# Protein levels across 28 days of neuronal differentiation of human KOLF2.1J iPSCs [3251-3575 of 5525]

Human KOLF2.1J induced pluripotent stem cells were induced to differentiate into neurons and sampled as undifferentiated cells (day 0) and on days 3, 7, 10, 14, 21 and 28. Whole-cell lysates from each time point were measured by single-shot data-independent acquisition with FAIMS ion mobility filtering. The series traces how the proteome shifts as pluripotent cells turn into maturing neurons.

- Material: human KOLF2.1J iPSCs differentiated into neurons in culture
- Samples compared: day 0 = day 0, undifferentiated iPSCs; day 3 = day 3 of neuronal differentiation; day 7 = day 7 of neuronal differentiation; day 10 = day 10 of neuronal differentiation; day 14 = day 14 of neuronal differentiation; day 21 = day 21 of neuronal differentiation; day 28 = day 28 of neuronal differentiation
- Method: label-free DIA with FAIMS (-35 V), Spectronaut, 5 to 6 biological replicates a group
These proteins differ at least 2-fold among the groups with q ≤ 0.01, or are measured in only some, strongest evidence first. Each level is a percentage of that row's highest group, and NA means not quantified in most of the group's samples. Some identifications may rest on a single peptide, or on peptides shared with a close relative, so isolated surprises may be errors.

gene name,accession,protein,day 0,day 3,day 7,day 10,day 14,day 21,day 28
SLK,Q9H2G2,STE20-like serine/threonine-protein kinase,45,96,93,100,92,82,98
EIF3B,P55884,Eukaryotic translation initiation factor 3 subunit B,100,80,66,63,53,52,45
TMEM245,Q9H330,Transmembrane protein 245,35,54,89,75,83,86,100
CXCL12,P48061,Stromal cell-derived factor 1,100,33,NA,NA,NA,NA,NA
JAG1,P78504,Protein jagged-1,29,19,42,100,NA,NA,NA
PABPC5,Q96DU9,Polyadenylate-binding protein 5,NA,100,16,13,NA,NA,NA
AXL,P30530,Tyrosine-protein kinase receptor UFO,100,12,NA,NA,NA,NA,NA
RIN2,Q8WYP3,Ras and Rab interactor 2,NA,72,100,100,73,47,25
PAPSS1,O43252,Bifunctional 3'-phosphoadenosine 5'-phosphosulfate synthase 1,100,70,66,72,63,58,46
TRPM4,Q8TD43,Transient receptor potential cation channel subfamily M member 4,19,67,88,98,95,100,73
FTH1,P02794,Ferritin heavy chain,100,29,14,10,14,14,82
CCDC88B,A6NC98,Coiled-coil domain-containing protein 88B,100,57,23,16,NA,NA,NA
STAMBPL1,Q96FJ0,AMSH-like protease,34,19,NA,41,54,76,100
MFGE8,Q08431,Lactadherin,100,43,62,41,44,53,37
ZNF646,O15015,Zinc finger protein 646,75,100,70,37,20,27,NA
TPM2,P07951,Tropomyosin beta chain,9,100,15,NA,NA,NA,NA
FBXO2,Q9UK22,F-box only protein 2,33,21,42,49,68,80,100
LRP3,O75074,Low-density lipoprotein receptor-related protein 3,NA,21,45,74,68,100,64
ZNF207,O43670,BUB3-interacting and GLEBS motif-containing protein ZNF207,83,100,62,65,57,37,37
ERGIC1,Q969X5,Endoplasmic reticulum-Golgi intermediate compartment protein 1,43,45,61,65,91,100,89
ATP2C1,P98194,Calcium-transporting ATPase type 2C member 1,67,49,84,82,80,100,94
RABGAP1,Q9Y3P9,Rab GTPase-activating protein 1,30,56,77,75,67,76,100
POLR1H,Q9P1U0,DNA-directed RNA polymerase I subunit RPA12,100,54,37,36,29,26,NA
DCAF15,Q66K64,DDB1- and CUL4-associated factor 15,100,71,43,38,32,NA,NA
PDHA1,P08559,"Pyruvate dehydrogenase E1 component subunit alpha, somatic form, mitochondrial",49,73,100,100,95,92,84
PPT2,A0A0G2JH76,Lysosomal thioesterase PPT2,39,84,87,100,90,72,38
RANBP1,P43487,Ran-specific GTPase-activating protein,100,88,35,44,34,28,29
PLTP,P55058,Phospholipid transfer protein,100,31,14,11,NA,NA,NA
PPIL3,Q9H2H8,Peptidyl-prolyl cis-trans isomerase-like 3,53,58,47,78,100,83,87
ILK,Q13418,Scaffold protein ILK,100,94,44,50,54,49,29
SLC39A14,Q15043,Metal cation symporter ZIP14,100,14,NA,NA,NA,NA,NA
HMGCL,P35914,"Hydroxymethylglutaryl-CoA lyase, mitochondrial",39,98,93,100,95,83,71
BRWD1,Q9NSI6,Bromodomain and WD repeat-containing protein 1,55,100,34,20,19,8,20
CUTA,O60888,Protein CutA,35,31,36,90,99,87,100
CNN3,Q15417,Calponin-3,79,100,67,62,55,54,50
SRFBP1,Q8NEF9,Serum response factor-binding protein 1,100,56,24,27,21,27,38
CUEDC1,Q9NWM3,CUE domain-containing protein 1,NA,19,37,53,70,81,100
M6PR,P20645,Cation-dependent mannose-6-phosphate receptor,95,100,89,68,68,58,49
SH3BGRL,O75368,Adapter SH3BGRL,50,28,44,97,90,100,86
VSNL1,P62760,Visinin-like protein 1,100,20,22,35,47,42,44
PRRC1,Q96M27,Protein PRRC1,100,70,41,40,31,30,26
TYRO3,Q06418,Tyrosine-protein kinase receptor TYRO3,100,21,NA,NA,11,10,NA
SLC29A1,Q99808,Equilibrative nucleoside transporter 1,100,38,25,25,31,34,36
AMIGO1,Q86WK6,Amphoterin-induced protein 1,NA,NA,24,36,100,74,59
CIZ1,Q9ULV3,Cip1-interacting zinc finger protein,77,100,90,62,52,49,42
XYLT2,Q9H1B5,Xylosyltransferase 2,100,15,NA,NA,NA,NA,NA
ARF3/ARF1,P61204,ADP-ribosylation factor 3,48,49,60,71,79,90,100
PLCXD1,Q9NUJ7,PI-PLC X domain-containing protein 1,100,10,NA,19,19,NA,NA
LAPTM4A,Q15012,Lysosomal-associated transmembrane protein 4A,100,18,41,50,89,68,66
RPL19,P84098,Large ribosomal subunit protein eL19,100,56,29,26,37,36,44
INTS9,Q9NV88,Integrator complex subunit 9,96,100,28,14,NA,NA,NA
EMC1,A0A286YEW0,,NA,46,100,72,94,93,69
DCBLD2,Q96PD2,"Discoidin, CUB and LCCL domain-containing protein 2",78,46,48,82,89,100,98
TSEN15,A0A2R8Y5L0,tRNA splicing endonuclease subunit 15,100,84,45,48,47,44,36
NUDCD3,Q8IVD9,NudC domain-containing protein 3,71,50,43,68,78,86,100
SNRPF,P62306,Small nuclear ribonucleoprotein F,95,100,51,51,39,28,28
IPO7,O95373,Importin-7,100,75,50,49,46,47,50
KLHL24,Q6TFL4,Kelch-like protein 24,20,76,100,68,59,58,NA
PSMD10,O75832,26S proteasome non-ATPase regulatory subunit 10,93,100,66,47,32,NA,25
CRNKL1,Q9BZJ0,Crooked neck-like protein 1,75,100,75,60,57,53,45
WFS1,O76024,Wolframin,89,100,84,46,52,31,30
ABCC10,Q5T3U5,ATP-binding cassette sub-family C member 10,35,57,100,NA,NA,69,NA
VPS36,Q86VN1,Vacuolar protein-sorting-associated protein 36,41,87,82,97,98,100,98
CEBPB,P17676,CCAAT/enhancer-binding protein beta,100,62,25,34,42,NA,NA
LIN9,Q5TKA1,Protein lin-9 homolog,66,100,27,26,26,25,28
NAA25,Q14CX7,"N-alpha-acetyltransferase 25, NatB auxiliary subunit",100,65,30,29,28,29,68
ISY1,Q9ULR0,Pre-mRNA-splicing factor ISY1 homolog,76,100,82,52,40,51,38
RPS19BP1,Q86WX3,Active regulator of SIRT1,100,50,50,29,37,34,28
QSOX2,Q6ZRP7,Sulfhydryl oxidase 2,100,57,42,30,29,28,28
GALNT11,Q8NCW6,Polypeptide N-acetylgalactosaminyltransferase 11,24,79,96,87,67,100,76
GOLPH3L,Q9H4A5,Golgi phosphoprotein 3-like,100,27,13,NA,NA,NA,NA
FAM83H,Q6ZRV2,Protein FAM83H,27,21,37,52,54,82,100
TNFRSF10B,O14763,Tumor necrosis factor receptor superfamily member 10B,39,36,42,60,100,96,97
PTMS,F5GXR3,Parathymosin,20,24,46,NA,NA,NA,100
PCDHAC2,Q9Y5I4,Protocadherin alpha-C2,37,NA,NA,NA,20,44,100
UNC119B,A6NIH7,Protein unc-119 homolog B,100,63,25,31,35,26,25
SOWAHC,Q53LP3,Ankyrin repeat domain-containing protein SOWAHC,50,100,31,41,31,32,38
SIRT5,Q9NXA8,"NAD-dependent protein deacylase sirtuin-5, mitochondrial",88,41,47,60,77,83,100
ITPR2,Q14571,"Inositol 1,4,5-trisphosphate-gated calcium channel ITPR2",100,84,90,28,19,25,NA
YTHDF3,Q7Z739,YTH domain-containing family protein 3,100,84,66,71,57,50,50
ACAP2,Q15057,"Arf-GAP with coiled-coil, ANK repeat and PH domain-containing protein 2",100,98,33,27,41,27,42
TRAPPC6B,Q86SZ2,Trafficking protein particle complex subunit 6B,22,50,60,94,83,88,100
VPS72,Q15906,Vacuolar protein sorting-associated protein 72 homolog,72,100,71,41,37,31,NA
RPS24,P62847,Small ribosomal subunit protein eS24,100,92,44,35,31,32,38
API5,Q9BZZ5,Apoptosis inhibitor 5,86,100,56,72,58,49,42
LEO1,Q8WVC0,RNA polymerase-associated protein LEO1,100,80,63,56,42,42,19
LDLRAD3,Q86YD5,Low-density lipoprotein receptor class A domain-containing protein 3,NA,NA,34,55,98,100,96
LRPAP1,P30533,Alpha-2-macroglobulin receptor-associated protein,100,40,40,27,21,22,36
USP46,P62068,Ubiquitin carboxyl-terminal hydrolase 46,35,54,82,79,72,92,100
APBB1,O00213,Amyloid beta precursor protein binding family B member 1,51,47,46,65,68,89,100
ADRA2A,P08913,Alpha-2A adrenergic receptor,NA,NA,NA,14,46,83,100
MDM4,O15151,Protein Mdm4,100,52,31,31,26,53,19
DOCK4,Q8N1I0,Dedicator of cytokinesis protein 4,43,49,79,100,90,91,72
SINHCAF,Q9NP50,SIN3-HDAC complex-associated factor,92,100,73,55,33,17,NA
OXR1,Q8N573,Oxidation resistance protein 1,27,47,75,100,75,67,37
CPT1A,P50416,"Carnitine O-palmitoyltransferase 1, liver isoform",100,55,17,NA,NA,19,NA
TWNK,Q96RR1,Twinkle mtDNA helicase,100,65,55,43,41,43,29
PKP4,Q99569,Plakophilin-4,100,52,40,50,53,50,39
XKR8,Q9H6D3,XK-related protein 8,99,82,100,58,44,31,NA
PMEL,P40967,Melanocyte protein PMEL,47,39,100,78,50,42,26
S100A1,P23297,Protein S100-A1,NA,100,10,11,NA,NA,NA
PDF,Q9HBH1,"Peptide deformylase, mitochondrial",100,46,86,85,94,87,89
STAM,Q92783,Signal transducing adapter molecule 1,36,74,77,100,85,81,69
FIP1L1,Q6UN15,Pre-mRNA 3'-end-processing factor FIP1,100,87,74,52,43,35,43
RHBDD2,Q6NTF9,Rhomboid domain-containing protein 2,29,53,96,70,88,100,68
GPD2,P43304,"Glycerol-3-phosphate dehydrogenase, mitochondrial",49,89,100,71,79,85,84
PXDN,Q92626,Peroxidasin homolog,100,72,28,18,9,8,23
DCUN1D5,Q9BTE7,DCN1-like protein 5,100,66,42,28,33,19,NA
SPRED2,Q7Z698,"Sprouty-related, EVH1 domain-containing protein 2",34,44,47,72,93,100,94
CPVL,Q9H3G5,Probable serine carboxypeptidase CPVL,50,100,70,50,39,25,28
IDH3G,P51553,"Isocitrate dehydrogenase [NAD] subunit gamma, mitochondrial",25,40,67,76,57,79,100
SART1,O43290,U4/U6.U5 tri-snRNP-associated protein 1,100,95,83,67,52,46,50
FERMT1,Q9BQL6,Fermitin family homolog 1,100,8,NA,NA,NA,NA,NA
BRIX1,Q8TDN6,Ribosome biogenesis protein BRX1 homolog,75,100,39,24,24,21,22
CDK5RAP2,Q96SN8,CDK5 regulatory subunit-associated protein 2,77,100,33,27,19,20,36
DNAJB5,O75953,DnaJ homolog subfamily B member 5,74,46,100,96,88,97,63
MSMO1,Q15800,Methylsterol monooxygenase 1,100,79,82,53,47,65,65
MGRN1,O60291,E3 ubiquitin-protein ligase MGRN1,41,58,85,75,85,100,79
CCDC50,Q8IVM0,Coiled-coil domain-containing protein 50,29,100,54,100,82,56,69
CDON,Q4KMG0,Cell adhesion molecule-related/down-regulated by oncogenes,100,47,45,21,32,26,41
MANEAL,Q5VSG8,"Glycoprotein endo-alpha-1,2-mannosidase-like protein",NA,29,96,87,82,100,84
ABCB10,Q9NRK6,"ATP-binding cassette sub-family B member 10, mitochondrial",22,52,59,81,89,100,89
TRIM27,P14373,Zinc finger protein RFP,91,100,100,72,62,58,47
SLC1A3,P43003,Excitatory amino acid transporter 1,34,NA,NA,NA,NA,NA,100
GUCY1A2,P33402,Guanylate cyclase soluble subunit alpha-2,NA,21,33,39,48,52,100
MPHOSPH6,Q99547,M-phase phosphoprotein 6,100,76,35,41,32,20,NA
MARCKS,P29966,Myristoylated alanine-rich C-kinase substrate,35,70,87,98,82,100,87
GLE1,Q53GS7,mRNA export factor GLE1,89,100,89,64,48,46,33
TRIP6,Q15654,Thyroid receptor-interacting protein 6,100,13,NA,NA,NA,NA,NA
SMARCAL1,Q9NZC9,SWI/SNF-related matrix-associated actin-dependent regulator of chromatin subfamily A-like protein 1,100,99,57,37,19,29,19
RALGAPB,A0A0J9YW54,Ral GTPase-activating protein subunit beta,31,40,41,73,89,100,73
TAF6L,Q9Y6J9,TAF6-like RNA polymerase II p300/CBP-associated factor-associated factor 65 kDa subunit 6L,58,86,100,24,22,22,NA
AGTPBP1,Q9UPW5,Cytosolic carboxypeptidase 1,48,46,69,75,85,100,93
CYTH2,Q99418,Cytohesin-2,38,38,63,66,67,75,100
ZBTB1,Q9Y2K1,Zinc finger and BTB domain-containing protein 1,100,52,16,NA,NA,NA,NA
COL6A2,P12110,Collagen alpha-2(VI) chain,100,21,NA,NA,NA,NA,NA
AMER3,Q8N944,APC membrane recruitment protein 3,NA,26,41,81,68,75,100
ZNF32,P17041,Zinc finger protein 32,23,NA,72,100,92,81,81
RIMBP2,O15034,RIMS-binding protein 2,NA,8,38,70,97,98,100
WDR26,Q9H7D7,WD repeat-containing protein 26,33,49,52,63,65,95,100
U2AF2,P26368,Splicing factor U2AF 65 kDa subunit,99,100,73,63,55,48,51
ARL5A,Q9Y689,ADP-ribosylation factor-like protein 5A,18,38,44,45,54,75,100
NDUFA9,Q16795,"NADH dehydrogenase [ubiquinone] 1 alpha subcomplex subunit 9, mitochondrial",44,47,98,66,83,94,100
PEA15,Q15121,Astrocytic phosphoprotein PEA-15,35,16,38,68,97,100,93
RGS3,P49796,Regulator of G-protein signaling 3,17,32,20,37,41,47,100
PCF11,O94913,Pre-mRNA cleavage complex 2 protein Pcf11,100,91,39,38,32,32,40
APBA3,O96018,Amyloid-beta A4 precursor protein-binding family A member 3,100,47,44,43,39,37,NA
SELENBP1,Q13228,Methanethiol oxidase,39,31,38,47,54,100,88
DCTD,P32321,Deoxycytidylate deaminase,100,88,44,38,25,28,NA
RNASEH2C,Q8TDP1,Ribonuclease H2 subunit C,100,91,27,20,NA,NA,NA
MOB2,Q70IA6,MOB kinase activator 2,31,45,67,67,97,100,99
ANKHD1-EIF4EBP3,H7C0V5,ANKHD1-EIF4EBP3 readthrough,95,100,52,30,28,18,NA
LIG3,P49916,DNA ligase 3,76,100,87,57,51,52,45
SOX3,P41225,Transcription factor SOX-3,100,15,NA,NA,NA,18,33
PON2,Q15165,Serum paraoxonase/arylesterase 2,52,100,92,51,42,46,39
LOXL2,Q9Y4K0,Lysyl oxidase homolog 2,62,100,28,NA,NA,NA,NA
FAM200C,Q8IZ13,Protein FAM200C,35,85,64,93,100,100,70
CDKN2AIP,Q9NXV6,CDKN2A-interacting protein,67,100,93,83,61,50,41
NOMO3/NOMO2,P69849,BOS complex subunit NOMO3,96,88,100,55,49,49,31
TASOR,Q9UK61,Protein TASOR,75,100,52,31,18,14,NA
ELAC1,Q9H777,Zinc phosphodiesterase ELAC protein 1,31,58,49,65,77,67,100
PPCS,Q9HAB8,Phosphopantothenate--cysteine ligase,36,45,46,76,100,76,94
MEPCE,Q7L2J0,7SK snRNA methylphosphate capping enzyme,100,56,90,37,24,24,42
MTF2,Q9Y483,Metal-response element-binding transcription factor 2,68,100,67,51,42,38,33
LPIN2,Q92539,Phosphatidate phosphatase LPIN2,100,53,NA,29,32,21,64
B4GALNT1,Q00973,"Beta-1,4 N-acetylgalactosaminyltransferase 1",100,5,37,41,34,34,29
VAMP4,O75379,Vesicle-associated membrane protein 4,39,73,72,77,89,100,86
CLVS1,Q8IUQ0,Clavesin-1,NA,40,60,58,69,89,100
INTS15,Q96N11,Integrator complex subunit 15,64,100,52,30,27,27,NA
TAPBP,O15533,Tapasin,100,19,NA,NA,NA,NA,NA
PTPRK,E9PGC5,Receptor-type tyrosine-protein phosphatase kappa,100,96,26,25,27,51,69
POLR1C,O15160,DNA-directed RNA polymerases I and III subunit RPAC1,100,60,43,43,40,39,38
NFE2L2,C9J0Y1,Nuclear factor erythroid 2-related factor 2,48,40,50,79,87,88,100
RAPGEF2,Q9Y4G8,Rap guanine nucleotide exchange factor 2,48,47,36,46,66,100,88
SNX27,Q96L92,Sorting nexin-27,100,56,39,55,55,84,92
PPP6R2,T1ECW5,Protein phosphatase 6 regulatory subunit 2,34,53,55,83,92,100,87
ZC3H4,Q9UPT8,Zinc finger CCCH domain-containing protein 4,100,75,48,54,41,40,35
ZNF250,P15622,Zinc finger protein 250,31,19,44,100,95,62,32
DNAJB2,P25686,DnaJ homolog subfamily B member 2,25,29,42,50,61,60,100
RPL34,P49207,Large ribosomal subunit protein eL34,100,81,63,47,56,47,42
VAMP1,P23763,Vesicle-associated membrane protein 1,NA,NA,38,25,38,57,100
RPS27A,P62979,Ubiquitin-ribosomal protein eS31 fusion protein,7,69,100,7,8,26,10
HSF1,Q00613,Heat shock factor protein 1,100,63,19,46,52,43,NA
RBFOX1,Q9NWB1,RNA binding protein fox-1 homolog 1,40,76,100,56,51,30,23
ARFGAP3,Q9NP61,ADP-ribosylation factor GTPase-activating protein 3,73,100,62,58,39,36,50
RAD50,Q92878,DNA repair protein RAD50,81,98,100,87,74,63,45
RTCA,O00442,RNA 3'-terminal phosphate cyclase,46,57,71,98,99,96,100
EIF2A,Q9BY44,Eukaryotic translation initiation factor 2A,100,84,60,56,50,52,56
ST8SIA2,Q92186,"Alpha-2,8-sialyltransferase 8B",NA,34,41,55,72,87,100
VPS13B,Q7Z7G8,Intermembrane lipid transfer protein VPS13B,100,61,29,58,11,NA,23
SNX29,Q8TEQ0,Sorting nexin-29,27,100,85,78,78,66,45
EXOC5,O00471,Exocyst complex component 5,48,60,82,100,100,96,97
CA4,P22748,Carbonic anhydrase 4,NA,57,100,47,40,36,27
PIGG,Q5H8A4,"GPI ethanolamine phosphate transferase 2, catalytic subunit",97,79,100,61,56,62,46
GOLGA5,Q8TBA6,Golgin subfamily A member 5,100,55,57,42,38,40,29
CLDN12,P56749,Claudin-12,100,38,44,37,35,35,29
RANBP3,Q9H6Z4,Ran-binding protein 3,100,89,62,71,61,51,42
ACTR8,Q9H981,Actin-related protein 8,100,89,74,58,43,46,42
TOR2A,Q5JU69,Torsin-2A,36,74,92,86,100,92,68
KCTD9,Q7L273,BTB/POZ domain-containing protein KCTD9,100,68,43,28,NA,17,NA
FANCM,Q8IYD8,Fanconi anemia group M protein,NA,NA,21,53,100,67,75
TRRAP,Q9Y4A5,Transformation/transcription domain-associated protein,56,100,93,65,60,61,48
SLC5A3,P53794,Sodium/myo-inositol cotransporter,36,12,77,21,15,96,100
COL26A1,Q96A83,Collagen alpha-1(XXVI) chain,72,34,58,74,100,86,79
PANK3,Q9H999,Pantothenate kinase 3,66,100,57,56,42,27,NA
H6PD,O95479,GDH/6PGL endoplasmic bifunctional protein,31,100,84,80,72,83,79
CERS6,Q6ZMG9,Ceramide synthase 6,19,47,37,40,65,100,61
CDC5L,Q99459,Cell division cycle 5-like protein,100,94,81,52,45,41,45
SPTLC1,O15269,Serine palmitoyltransferase 1,100,87,63,35,33,37,42
DCAF8,Q5TAQ9,DDB1- and CUL4-associated factor 8,89,100,32,27,NA,NA,NA
SCAND3,Q6R2W3,SCAN domain-containing protein 3,99,100,28,9,29,12,25
RPP40,O75818,Ribonuclease P protein subunit p40,100,91,75,58,55,51,43
ZBED4,O75132,Zinc finger BED domain-containing protein 4,42,98,100,61,43,15,NA
DENR,O43583,Density-regulated protein,43,47,32,63,67,68,100
NCOA4,Q13772,Nuclear receptor coactivator 4,100,36,34,27,22,29,37
PRMT2,P55345,Protein arginine N-methyltransferase 2,100,73,6,5,5,5,6
CLN5,O75503,Bis(monoacylglycero)phosphate synthase CLN5,30,33,66,75,72,100,97
PDCD2,Q16342,Programmed cell death protein 2,100,64,30,29,29,33,39
RAB38,P57729,Ras-related protein Rab-38,4,100,19,NA,NA,NA,19
STARD4,Q96DR4,StAR-related lipid transfer protein 4,100,31,NA,NA,NA,NA,NA
ZNF420,Q8TAQ5,Zinc finger protein 420,44,36,100,74,57,55,26
EPS8,Q12929,Epidermal growth factor receptor kinase substrate 8,71,100,40,41,31,56,91
DHRS11,Q6UWP2,Dehydrogenase/reductase SDR family member 11,21,40,74,89,100,100,85
TCEANC2,Q96MN5,Transcription elongation factor A N-terminal and central domain-containing protein 2,43,100,23,NA,NA,NA,NA
DYNLT1,P63172,Dynein light chain Tctex-type 1,35,42,97,100,84,99,71
CASKIN2,Q8WXE0,Caskin-2,100,32,35,31,15,37,34
HPF1,Q9NWY4,Histone PARylation factor 1,75,100,57,60,50,41,38
JPH1,Q9HDC5,Junctophilin-1,100,20,NA,NA,NA,NA,NA
COA7,Q96BR5,Cytochrome c oxidase assembly factor 7,100,54,25,50,62,81,89
RFX3,P48380,Transcription factor RFX3,51,91,100,69,54,50,35
NDUFA7,O95182,NADH dehydrogenase [ubiquinone] 1 alpha subcomplex subunit 7,40,41,95,95,95,98,100
UBE2H,P62256,Ubiquitin-conjugating enzyme E2 H,100,59,45,56,49,46,37
ZNF202,O95125,Zinc finger protein 202,50,49,100,17,11,27,NA
SCARB2,Q14108,Lysosome membrane protein 2,32,61,100,57,68,90,99
TRIM24,O15164,Transcription intermediary factor 1-alpha,100,66,67,54,42,35,38
LRCH3,Q96II8,DISP complex protein LRCH3,96,100,81,48,51,42,49
ZBTB40,Q9NUA8,Zinc finger and BTB domain-containing protein 40,62,100,54,48,22,29,48
AURKA,O14965,Aurora kinase A,100,36,NA,NA,NA,NA,NA
SCAF4,O95104,SR-related and CTD-associated factor 4,88,100,75,59,55,45,57
GNG3,P63215,Guanine nucleotide-binding protein G(I)/G(S)/G(O) subunit gamma-3,NA,NA,97,100,70,53,45
AGL,P35573,Glycogen debranching enzyme,100,81,40,43,59,88,89
MIS18BP1,Q6P0N0,Mis18-binding protein 1,100,35,NA,NA,NA,NA,NA
NUP58,Q9BVL2,Nucleoporin p58/p45,76,100,46,36,48,21,NA
NME1-NME2,Q32Q12,Nucleoside diphosphate kinase,100,65,47,69,83,77,79
SMAD4,Q13485,Mothers against decapentaplegic homolog 4,95,100,68,68,61,50,48
GNAI3,P08754,Guanine nucleotide-binding protein G(i) subunit alpha-3,38,43,82,80,84,100,88
PPP1R12A,O14974,Protein phosphatase 1 regulatory subunit 12A,100,46,36,37,35,32,36
FECH,P22830,"Ferrochelatase, mitochondrial",64,48,53,71,79,91,100
NFATC2IP,Q8NCF5,NFATC2-interacting protein,100,71,23,21,22,18,36
DHODH,Q02127,"Dihydroorotate dehydrogenase (quinone), mitochondrial",89,93,100,80,78,62,47
HIRA,P54198,Protein HIRA,86,100,88,59,54,44,37
MAPRE1,Q15691,Microtubule-associated protein RP/EB family member 1,43,50,53,92,100,100,88
DLST,P36957,"Dihydrolipoyllysine-residue succinyltransferase component of 2-oxoglutarate dehydrogenase complex, mitochondrial",11,45,66,44,51,51,100
PARP2,Q9UGN5,Poly [ADP-ribose] polymerase 2,88,100,48,36,37,38,36
RASA2,Q15283,Ras GTPase-activating protein 2,100,86,39,37,23,43,60
ARMC9,Q7Z3E5,LisH domain-containing protein ARMC9,100,41,43,66,72,86,81
PRDX6,P30041,Peroxiredoxin-6,100,61,37,49,48,43,40
UBE2C,O00762,Ubiquitin-conjugating enzyme E2 C,12,9,NA,12,100,16,NA
CAB39,Q9Y376,Calcium-binding protein 39,47,46,62,88,93,93,100
H2AZ1/H2AZ2,P0C0S5,Histone H2A.Z,58,86,100,44,25,52,52
SCN9A,Q15858,Sodium channel protein type 9 subunit alpha,87,NA,NA,23,58,80,100
THOC7,Q6I9Y2,THO complex subunit 7,98,100,59,40,30,43,26
HIP1,O00291,Huntingtin-interacting protein 1,70,72,49,68,76,96,100
KLHDC4,Q8TBB5,Kelch domain-containing protein 4,100,68,41,43,29,23,35
SLU7,O95391,Pre-mRNA-splicing factor SLU7,22,40,38,69,100,53,NA
METTL13,Q8N6R0,eEF1A lysine and N-terminal methyltransferase,100,74,39,51,53,52,51
GSR,P00390,"Glutathione reductase, mitochondrial",66,70,49,66,78,87,100
DHCR24,Q15392,Delta(24)-sterol reductase,100,81,77,61,49,59,53
ZNF532,Q9HCE3,Zinc finger protein 532,92,85,100,71,52,49,43
C1orf52,Q8N6N3,UPF0690 protein C1orf52,100,67,52,58,46,39,35
EYA3,Q99504,Protein phosphatase EYA3,97,100,54,49,43,41,43
C5orf22,Q49AR2,UPF0489 protein C5orf22,98,100,63,71,63,45,37
ALDH8A1,Q9H2A2,2-aminomuconic semialdehyde dehydrogenase,NA,NA,27,29,44,100,94
ALDOA,P04075,Fructose-bisphosphate aldolase A,100,56,44,51,56,63,96
POLR2B,P30876,DNA-directed RNA polymerase II subunit RPB2,90,100,87,65,53,50,41
DRG2,P55039,Developmentally-regulated GTP-binding protein 2,67,100,61,54,38,39,36
LIAS,O43766,"Lipoyl synthase, mitochondrial",100,23,NA,NA,NA,NA,NA
SRSF11,Q05519,Serine/arginine-rich splicing factor 11,100,93,78,66,54,49,53
CCDC184,Q52MB2,Coiled-coil domain-containing protein 184,NA,NA,15,69,60,59,100
CCP110,O43303,Centriolar coiled-coil protein of 110 kDa,28,42,40,91,100,91,96
CCDC134,Q9H6E4,Coiled-coil domain-containing protein 134,100,73,66,54,48,42,42
TP53,P04637,Cellular tumor antigen p53,88,100,74,30,28,30,NA
OFD1,O75665,Centriole and centriolar satellite protein OFD1,100,39,25,NA,NA,55,NA
UGT8,Q16880,2-hydroxyacylsphingosine 1-beta-galactosyltransferase,100,18,NA,NA,NA,NA,NA
ATP5MG,O75964,"ATP synthase F(0) complex subunit g, mitochondrial",36,46,79,85,97,100,95
CTTNBP2,Q8WZ74,Cortactin-binding protein 2,45,42,44,83,90,84,100
RNF41,Q9H4P4,E3 ubiquitin-protein ligase NRDP1,39,27,50,67,93,100,50
STXBP3,O00186,Syntaxin-binding protein 3,100,53,53,32,38,39,43
USP27X,A6NNY8,Ubiquitin carboxyl-terminal hydrolase 27,25,18,30,57,93,100,91
GTF2F2,P13984,General transcription factor IIF subunit 2,100,79,62,73,65,53,45
NDUFB10,O96000,NADH dehydrogenase [ubiquinone] 1 beta subcomplex subunit 10,55,46,86,78,82,92,100
ZFP82,Q8N141,Zinc finger protein 82 homolog,90,94,100,45,39,36,NA
MYCN,P04198,N-myc proto-oncogene protein,100,35,30,NA,12,NA,NA
SPON1,Q9HCB6,Spondin-1,NA,100,18,NA,NA,NA,NA
PAXIP1,Q6ZW49,PAX-interacting protein 1,100,96,45,32,22,19,NA
ZFC3H1,O60293,Zinc finger C3H1 domain-containing protein,100,80,41,20,38,42,38
ACVR2A,P27037,Activin receptor type-2A,38,51,48,69,80,100,95
CPOX,P36551,"Oxygen-dependent coproporphyrinogen-III oxidase, mitochondrial",100,80,42,49,49,56,61
HSPA4,P34932,Heat shock 70 kDa protein 4,100,58,49,59,68,76,84
ERLEC1,Q96DZ1,Endoplasmic reticulum lectin 1,47,58,91,81,92,100,88
POP7,O75817,Ribonuclease P protein subunit p20,100,71,39,40,41,38,21
ARIH2,O95376,E3 ubiquitin-protein ligase ARIH2,100,80,46,51,49,55,52
HCN3,Q9P1Z3,Potassium/sodium hyperpolarization-activated cyclic nucleotide-gated channel 3,NA,NA,26,28,59,57,100
SEC24D,O94855,Protein transport protein Sec24D,100,54,31,28,30,22,28
GPAA1,O43292,GPI-anchor transamidase component GPAA1,45,76,75,73,92,100,80
TOX4,O94842,TOX high mobility group box family member 4,87,100,55,47,39,37,48
RPS13,P62277,Small ribosomal subunit protein uS15,100,74,50,40,33,35,51
SLC16A2,P36021,Monocarboxylate transporter 8,55,93,42,43,59,72,100
CCDC97,Q96F63,Coiled-coil domain-containing protein 97,69,100,64,58,44,31,NA
AP3D1,O14617,AP-3 complex subunit delta-1,39,37,58,61,65,71,100
TBP,P20226,TATA-box-binding protein,84,100,55,29,24,28,20
GON4L,Q3T8J9,GON-4-like protein,31,27,44,39,66,68,100
TPRG1L,Q5T0D9,Tumor protein p63-regulated gene 1-like protein,30,27,74,57,100,78,81
GOT2,P00505,"Aspartate aminotransferase, mitochondrial",49,39,39,42,49,56,100
UNCX/DRGX/PHOX2A/…,A6NJT0,Homeobox protein unc-4 homolog,NA,98,100,68,95,47,NA
JAKMIP2,Q96AA8,Janus kinase and microtubule-interacting protein 2,38,31,35,40,59,98,100
SAP130,A0A2R8YDB8,Sin3A associated protein 130,100,78,59,54,41,37,37
SNRPC,P09234,U1 small nuclear ribonucleoprotein C,69,100,63,51,33,27,21
CDH3,P22223,Cadherin-3,100,25,36,15,11,NA,NA
LPAR2,Q9HBW0,Lysophosphatidic acid receptor 2,24,25,100,41,45,34,21
DAG1,Q14118,Dystroglycan 1,100,37,24,28,35,51,45
HMGB1,P09429,High mobility group protein B1,80,100,75,59,49,38,55
PRDX1,Q06830,Peroxiredoxin-1,46,73,91,100,87,53,44
PRUNE2,Q8WUY3,Protein prune homolog 2,30,NA,NA,NA,20,58,100
SECISBP2,Q96T21,Selenocysteine insertion sequence-binding protein 2,100,88,70,65,32,31,37